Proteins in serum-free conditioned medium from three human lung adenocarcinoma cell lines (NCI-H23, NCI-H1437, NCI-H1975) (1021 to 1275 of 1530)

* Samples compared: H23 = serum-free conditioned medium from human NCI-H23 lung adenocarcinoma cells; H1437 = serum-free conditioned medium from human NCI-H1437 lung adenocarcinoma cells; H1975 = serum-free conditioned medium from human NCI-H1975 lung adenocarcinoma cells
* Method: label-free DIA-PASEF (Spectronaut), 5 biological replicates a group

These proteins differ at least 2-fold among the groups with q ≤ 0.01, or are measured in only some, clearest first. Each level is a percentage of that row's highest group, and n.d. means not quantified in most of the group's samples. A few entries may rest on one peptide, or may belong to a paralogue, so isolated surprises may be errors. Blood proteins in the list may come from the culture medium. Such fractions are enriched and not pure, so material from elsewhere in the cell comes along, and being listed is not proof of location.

CAND1: H23 = 100, H1437 = 60, H1975 = 43; IMPDH2: H23 = 42, H1437 = 49, H1975 = 100; DBT: H23 = 35, H1437 = 100, H1975 = n.d.; EIF5: H23 = 45, H1437 = 100, H1975 = 85; B3GALNT1: H23 = 29, H1437 = 100, H1975 = 82; ANXA2: H23 = 41, H1437 = 72, H1975 = 100; PMM2: H23 = 42, H1437 = 100, H1975 = 52; SF3A1: H23 = 100, H1437 = 40, H1975 = 66; ADPGK: H23 = 36, H1437 = 100, H1975 = 27; ITFG2: H23 = 100, H1437 = 30, H1975 = 31; ITGAV: H23 = 31, H1437 = 100, H1975 = 69; TRIM25: H23 = 40, H1437 = 100, H1975 = 100; IGFBP3: H23 = 29, H1437 = 81, H1975 = 100; HMGB1: H23 = 100, H1437 = 26, H1975 = 27; PAPOLA: H23 = 37, H1437 = 67, H1975 = 100; LUC7L2: H23 = 100, H1437 = 40, H1975 = 48; ZNF326: H23 = 100, H1437 = 79, H1975 = 40; RPE: H23 = 100, H1437 = 34, H1975 = 62; YKT6: H23 = 42, H1437 = 31, H1975 = 100; GMCL1: H23 = 25, H1437 = 100, H1975 = 87; ADGRE5: H23 = 37, H1437 = 29, H1975 = 100; SDHA: H23 = 37, H1437 = 100, H1975 = 80; SLC12A7: H23 = 39, H1437 = 100, H1975 = 32; EIF3G: H23 = 76, H1437 = 48, H1975 = 100; ROR1: H23 = 28, H1437 = 68, H1975 = 100; RBM4B: H23 = 36, H1437 = 100, H1975 = 67; PSME2: H23 = 63, H1437 = 48, H1975 = 100; CSRP1: H23 = 92, H1437 = 100, H1975 = 45; MOCS2: H23 = 37, H1437 = 67, H1975 = 100; KIF2C: H23 = 100, H1437 = 77, H1975 = 34.
UNC119B: H23 = 100, H1437 = 44, H1975 = 27; PPA1: H23 = 43, H1437 = 100, H1975 = 72; MACROH2A1: H23 = 46, H1437 = 100, H1975 = 48; FHL2: H23 = 100, H1437 = 36, H1975 = 79; PPIF: H23 = 37, H1437 = 90, H1975 = 100; ASDURF: H23 = 100, H1437 = 42, H1975 = 58; DCUN1D1: H23 = 36, H1437 = 100, H1975 = 79; PFAS: H23 = 93, H1437 = 47, H1975 = 100; EXTL2: H23 = 29, H1437 = 100, H1975 = 35; ARIH2: H23 = 100, H1437 = 39, H1975 = 80; GALNT2: H23 = 27, H1437 = 90, H1975 = 100; EML2: H23 = 85, H1437 = 100, H1975 = 38; PLOD1: H23 = 27, H1437 = 78, H1975 = 100; SNRPF: H23 = 100, H1437 = 44, H1975 = 36; VTA1: H23 = 100, H1437 = 57, H1975 = 44; XPO4: H23 = 86, H1437 = 41, H1975 = 100; EGFR: H23 = 33, H1437 = 65, H1975 = 100; CAT: H23 = 40, H1437 = 100, H1975 = 50; CDC37: H23 = 98, H1437 = 48, H1975 = 100; VAT1: H23 = 74, H1437 = 44, H1975 = 100; SCAMP2: H23 = 27, H1437 = 100, H1975 = n.d.; DNAJC8: H23 = 100, H1437 = 38, H1975 = 60; CD99L2: H23 = 27, H1437 = 100, H1975 = n.d.; CPLX1: H23 = 30, H1437 = n.d., H1975 = 100; ARFGEF1: H23 = 26, H1437 = 41, H1975 = 100; COL12A1: H23 = 100, H1437 = 44, H1975 = 28; HTRA2: H23 = 59, H1437 = 100, H1975 = 37; RBM8A: H23 = 100, H1437 = 42, H1975 = 49; MDFIC: H23 = 29, H1437 = n.d., H1975 = 100; SARG: H23 = n.d., H1437 = 100, H1975 = 40.
PDIA5: H23 = 55, H1437 = 100, H1975 = 40; ARFGAP1: H23 = 100, H1437 = 40, H1975 = 49; FHL3: H23 = 61, H1437 = 40, H1975 = 100; SDC1: H23 = 31, H1437 = 79, H1975 = 100; PSRC1: H23 = 100, H1437 = 37, H1975 = n.d.; KCTD12: H23 = 100, H1437 = 43, H1975 = 31; GBF1: H23 = 37, H1437 = 83, H1975 = 100; MTDH: H23 = 39, H1437 = 100, H1975 = 53; GMPPA: H23 = 42, H1437 = 82, H1975 = 100; TCEAL3: H23 = n.d., H1437 = 39, H1975 = 100; CLDN4: H23 = n.d., H1437 = 24, H1975 = 100; PFDN2: H23 = 100, H1437 = 27, H1975 = 37; UHRF1: H23 = 100, H1437 = 37, H1975 = 54; NDRG3: H23 = 100, H1437 = 37, H1975 = 41; TBC1D10A: H23 = 100, H1437 = 35, H1975 = 57; MRTO4: H23 = 100, H1437 = 52, H1975 = 38; SMPDL3B: H23 = 31, H1437 = 100, H1975 = 83; UBA2: H23 = 100, H1437 = 46, H1975 = 65; PAG1: H23 = 52, H1437 = 29, H1975 = 100; HSP90AA1: H23 = 44, H1437 = 100, H1975 = 89; FKBP14: H23 = 80, H1437 = 100, H1975 = 37; ESYT1: H23 = 53, H1437 = 38, H1975 = 100; TRIM21: H23 = 36, H1437 = 41, H1975 = 100; FBXO22: H23 = 88, H1437 = 100, H1975 = 41; CORO7: H23 = 31, H1437 = 100, H1975 = 46; CAPN1: H23 = 57, H1437 = 49, H1975 = 100; PTRHD1: H23 = 100, H1437 = 59, H1975 = 42; H3C1/H3-3A/H3-4/…: H23 = 30, H1437 = 100, H1975 = 41; UNC45A: H23 = 45, H1437 = 100, H1975 = 84; IPO5: H23 = 100, H1437 = 45, H1975 = 59.
PANK4: H23 = 100, H1437 = 69, H1975 = 36; GNG5: H23 = 28, H1437 = 44, H1975 = 100; BAX: H23 = 100, H1437 = 43, H1975 = 93; AKR7A2: H23 = 100, H1437 = 39, H1975 = 52; TKT: H23 = 48, H1437 = 100, H1975 = 76; GNAQ: H23 = 34, H1437 = 68, H1975 = 100; CTSO: H23 = 31, H1437 = n.d., H1975 = 100; SNRPD1: H23 = 100, H1437 = 41, H1975 = 41; TPI1: H23 = 100, H1437 = 39, H1975 = 53; RBBP9: H23 = 100, H1437 = 39, H1975 = 89; VAMP2: H23 = 88, H1437 = 43, H1975 = 100; TACC3: H23 = 100, H1437 = 38, H1975 = 68; MPI: H23 = 35, H1437 = 100, H1975 = 41; NME3: H23 = 41, H1437 = 100, H1975 = 47; MYO1E: H23 = 41, H1437 = 100, H1975 = 96; DHX16: H23 = 100, H1437 = 45, H1975 = 40; CORO1C: H23 = 87, H1437 = 48, H1975 = 100; NME7: H23 = 33, H1437 = n.d., H1975 = 100; IMPDH1: H23 = 44, H1437 = 57, H1975 = 100; ZFR: H23 = 100, H1437 = 59, H1975 = 41; RFC5: H23 = 33, H1437 = 95, H1975 = 100; EEFSEC: H23 = 39, H1437 = 100, H1975 = 70; SCRN1: H23 = 95, H1437 = 43, H1975 = 100; GNA13: H23 = 33, H1437 = 63, H1975 = 100; PFDN4: H23 = 100, H1437 = 46, H1975 = 52; NLN: H23 = 48, H1437 = 100, H1975 = 78; NECAP1: H23 = 100, H1437 = 44, H1975 = 40; GNG12: H23 = 50, H1437 = 36, H1975 = 100; MYL12B/MYL12A: H23 = 40, H1437 = 32, H1975 = 100; PFDN6: H23 = 100, H1437 = 43, H1975 = 54.
VBP1: H23 = 100, H1437 = 35, H1975 = 47; STXBP1: H23 = 100, H1437 = 62, H1975 = 41; PNPT1: H23 = 100, H1437 = 50, H1975 = 31; KLC2: H23 = 69, H1437 = 100, H1975 = 40; AKR1A1: H23 = 43, H1437 = 100, H1975 = 58; LANCL1: H23 = 100, H1437 = 70, H1975 = 39; GNA11: H23 = 42, H1437 = 45, H1975 = 100; SLC16A3: H23 = 36, H1437 = 100, H1975 = 71; TUBB: H23 = 100, H1437 = 44, H1975 = 39; PPP4R3C: H23 = 31, H1437 = 100, H1975 = 65; AAMP: H23 = 94, H1437 = 43, H1975 = 100; SH3BGRL: H23 = 39, H1437 = 79, H1975 = 100; DLGAP5: H23 = 100, H1437 = 43, H1975 = 55; DCK: H23 = 100, H1437 = 73, H1975 = 46; DNPEP: H23 = 97, H1437 = 47, H1975 = 100; SH2D4A: H23 = 35, H1437 = 64, H1975 = 100; COPG1: H23 = 46, H1437 = 100, H1975 = 72; VAMP3: H23 = 100, H1437 = 42, H1975 = 92; EFNB3: H23 = 100, H1437 = 43, H1975 = 32; SF3A2: H23 = 100, H1437 = 40, H1975 = 56; IDH3B: H23 = 39, H1437 = 100, H1975 = 42; PCYT2: H23 = 34, H1437 = 100, H1975 = 52; ARHGEF40: H23 = 100, H1437 = 34, H1975 = 61; PHPT1: H23 = 100, H1437 = 49, H1975 = 64; GALNS: H23 = 33, H1437 = 100, H1975 = 61; UFL1: H23 = 39, H1437 = 100, H1975 = 78; PCBD2: H23 = 51, H1437 = 100, H1975 = 45; GAPDH: H23 = 100, H1437 = 35, H1975 = 46; GAN: H23 = 59, H1437 = 100, H1975 = 45; IDH3A: H23 = 37, H1437 = 100, H1975 = 44.
ARAF: H23 = 37, H1437 = 88, H1975 = 100; DDRGK1: H23 = 41, H1437 = 100, H1975 = 61; GNPDA1: H23 = 71, H1437 = 44, H1975 = 100; SPNS1: H23 = 34, H1437 = 100, H1975 = n.d.; USP28: H23 = 34, H1437 = 100, H1975 = 33; NUDCD1: H23 = 83, H1437 = 100, H1975 = 48; RAD23A: H23 = 46, H1437 = 59, H1975 = 100; DPCD: H23 = 46, H1437 = 53, H1975 = 100; IRGQ: H23 = 85, H1437 = 47, H1975 = 100; CNPY3: H23 = 100, H1437 = 59, H1975 = 40; GNE: H23 = 100, H1437 = 59, H1975 = 46; PLS3: H23 = 100, H1437 = 48, H1975 = 73; PPM1G: H23 = 100, H1437 = 40, H1975 = 44; CIAO2A: H23 = 41, H1437 = 100, H1975 = 49; OGDH: H23 = 31, H1437 = 100, H1975 = 59; PPP2R5D: H23 = 100, H1437 = 45, H1975 = 50; TSN: H23 = 100, H1437 = 48, H1975 = 53; SNRNP70: H23 = 100, H1437 = 49, H1975 = 47; AP3S1: H23 = 44, H1437 = 50, H1975 = 100; MSH2: H23 = 100, H1437 = 50, H1975 = 47; PPP3CC: H23 = 37, H1437 = 92, H1975 = 100; CHST11: H23 = 31, H1437 = 94, H1975 = 100; DPYSL4: H23 = 100, H1437 = 43, H1975 = 33; PTPN12: H23 = 100, H1437 = 48, H1975 = 83; PCDHGC3: H23 = 31, H1437 = 54, H1975 = 100; CFAP298: H23 = 100, H1437 = 38, H1975 = 36; GSK3A: H23 = 100, H1437 = 81, H1975 = 42; ABI2: H23 = 100, H1437 = 44, H1975 = 55; SMOX: H23 = n.d., H1437 = 100, H1975 = 35; DDI2: H23 = 100, H1437 = 61, H1975 = 33.
KTN1: H23 = 100, H1437 = 49, H1975 = 39; PRKDC: H23 = 100, H1437 = 58, H1975 = 48; BOLA1: H23 = 47, H1437 = 100, H1975 = 54; BANF1: H23 = 36, H1437 = 100, H1975 = 55; PPIH: H23 = 100, H1437 = 68, H1975 = 43; USP11: H23 = 92, H1437 = 35, H1975 = 100; CEMIP2: H23 = 38, H1437 = 100, H1975 = 35; SMPD1: H23 = 32, H1437 = 100, H1975 = 78; SNX8: H23 = 38, H1437 = 58, H1975 = 100; AK2: H23 = 100, H1437 = 43, H1975 = 43; BMP2: H23 = n.d., H1437 = 100, H1975 = 31; CCNT1: H23 = 100, H1437 = 37, H1975 = 40; TP53I3: H23 = 39, H1437 = 84, H1975 = 100; APEH: H23 = 60, H1437 = 42, H1975 = 100; INPPL1: H23 = 100, H1437 = 98, H1975 = 46; PUS1: H23 = 100, H1437 = 60, H1975 = 45; SDF2L1: H23 = 45, H1437 = 100, H1975 = 38; CEP43: H23 = 100, H1437 = 44, H1975 = 46; NIT1: H23 = 100, H1437 = 48, H1975 = 57; AARS1: H23 = 48, H1437 = 100, H1975 = 70; ELAC2: H23 = 100, H1437 = 50, H1975 = 96; PRPSAP2: H23 = 36, H1437 = 100, H1975 = 95; PLXNB2: H23 = 33, H1437 = 100, H1975 = 62; PHLDB2: H23 = 38, H1437 = 100, H1975 = 68; PPIB: H23 = 34, H1437 = 100, H1975 = 53; TSTD1: H23 = 45, H1437 = 59, H1975 = 100; H1-10: H23 = 51, H1437 = 100, H1975 = 45; CAPZA2: H23 = 100, H1437 = 48, H1975 = 90; PPME1: H23 = 100, H1437 = 74, H1975 = 45; CDK2: H23 = 100, H1437 = 47, H1975 = 95.
SRPRB: H23 = 49, H1437 = 100, H1975 = 35; OGA: H23 = 52, H1437 = 48, H1975 = 100; L1CAM: H23 = 100, H1437 = 43, H1975 = 41; GSTZ1: H23 = 45, H1437 = 100, H1975 = 86; LMO7: H23 = 38, H1437 = 100, H1975 = 64; UCHL5: H23 = 49, H1437 = 100, H1975 = 73; ARID1A: H23 = 100, H1437 = 41, H1975 = 48; DNAJC10: H23 = 96, H1437 = 100, H1975 = 46; CIAO2B: H23 = 84, H1437 = 45, H1975 = 100; PPAT: H23 = 100, H1437 = 48, H1975 = 49; TMA7: H23 = 100, H1437 = 42, H1975 = 63; HNRNPA3: H23 = 100, H1437 = 86, H1975 = 44; GSK3B: H23 = 39, H1437 = 100, H1975 = 54; ARMT1: H23 = 100, H1437 = 46, H1975 = 42; PRNP: H23 = 39, H1437 = 50, H1975 = 100; RRM1: H23 = 35, H1437 = 100, H1975 = 46; ALAD: H23 = 45, H1437 = 63, H1975 = 100; SLC1A5: H23 = 39, H1437 = 100, H1975 = 76; CHMP2A: H23 = 46, H1437 = 51, H1975 = 100; NEDD1: H23 = 100, H1437 = 97, H1975 = 38; DUSP3: H23 = 100, H1437 = 40, H1975 = 93; PAFAH1B2: H23 = 58, H1437 = 100, H1975 = 48; CAPNS1: H23 = 48, H1437 = 76, H1975 = 100; ARHGEF5: H23 = 46, H1437 = 49, H1975 = 100; RPP25: H23 = 43, H1437 = 100, H1975 = 64; RRAS2: H23 = 44, H1437 = 67, H1975 = 100; SRP9: H23 = 100, H1437 = 59, H1975 = 37; NECAP2: H23 = 100, H1437 = 49, H1975 = 74; RAC2: H23 = n.d., H1437 = 43, H1975 = 100; DSTN: H23 = 49, H1437 = 74, H1975 = 100.
GLOD4: H23 = 100, H1437 = 45, H1975 = 70; SRI: H23 = 48, H1437 = 55, H1975 = 100; LTA4H: H23 = 100, H1437 = 87, H1975 = 47; BROX: H23 = 49, H1437 = 100, H1975 = 74; WDR4: H23 = 100, H1437 = 40, H1975 = 79; HK2: H23 = 45, H1437 = 63, H1975 = 100; MYH9: H23 = 47, H1437 = 47, H1975 = 100; HSP90AB2P: H23 = 100, H1437 = 42, H1975 = 87; ATOX1: H23 = 73, H1437 = 49, H1975 = 100; EFTUD2: H23 = 100, H1437 = 50, H1975 = 74; COX5B: H23 = 67, H1437 = 100, H1975 = 42; DPP3: H23 = 58, H1437 = 45, H1975 = 100; MAD2L1: H23 = 100, H1437 = 47, H1975 = 61; MOV10: H23 = 46, H1437 = 100, H1975 = 56; CBL: H23 = 100, H1437 = 56, H1975 = 37.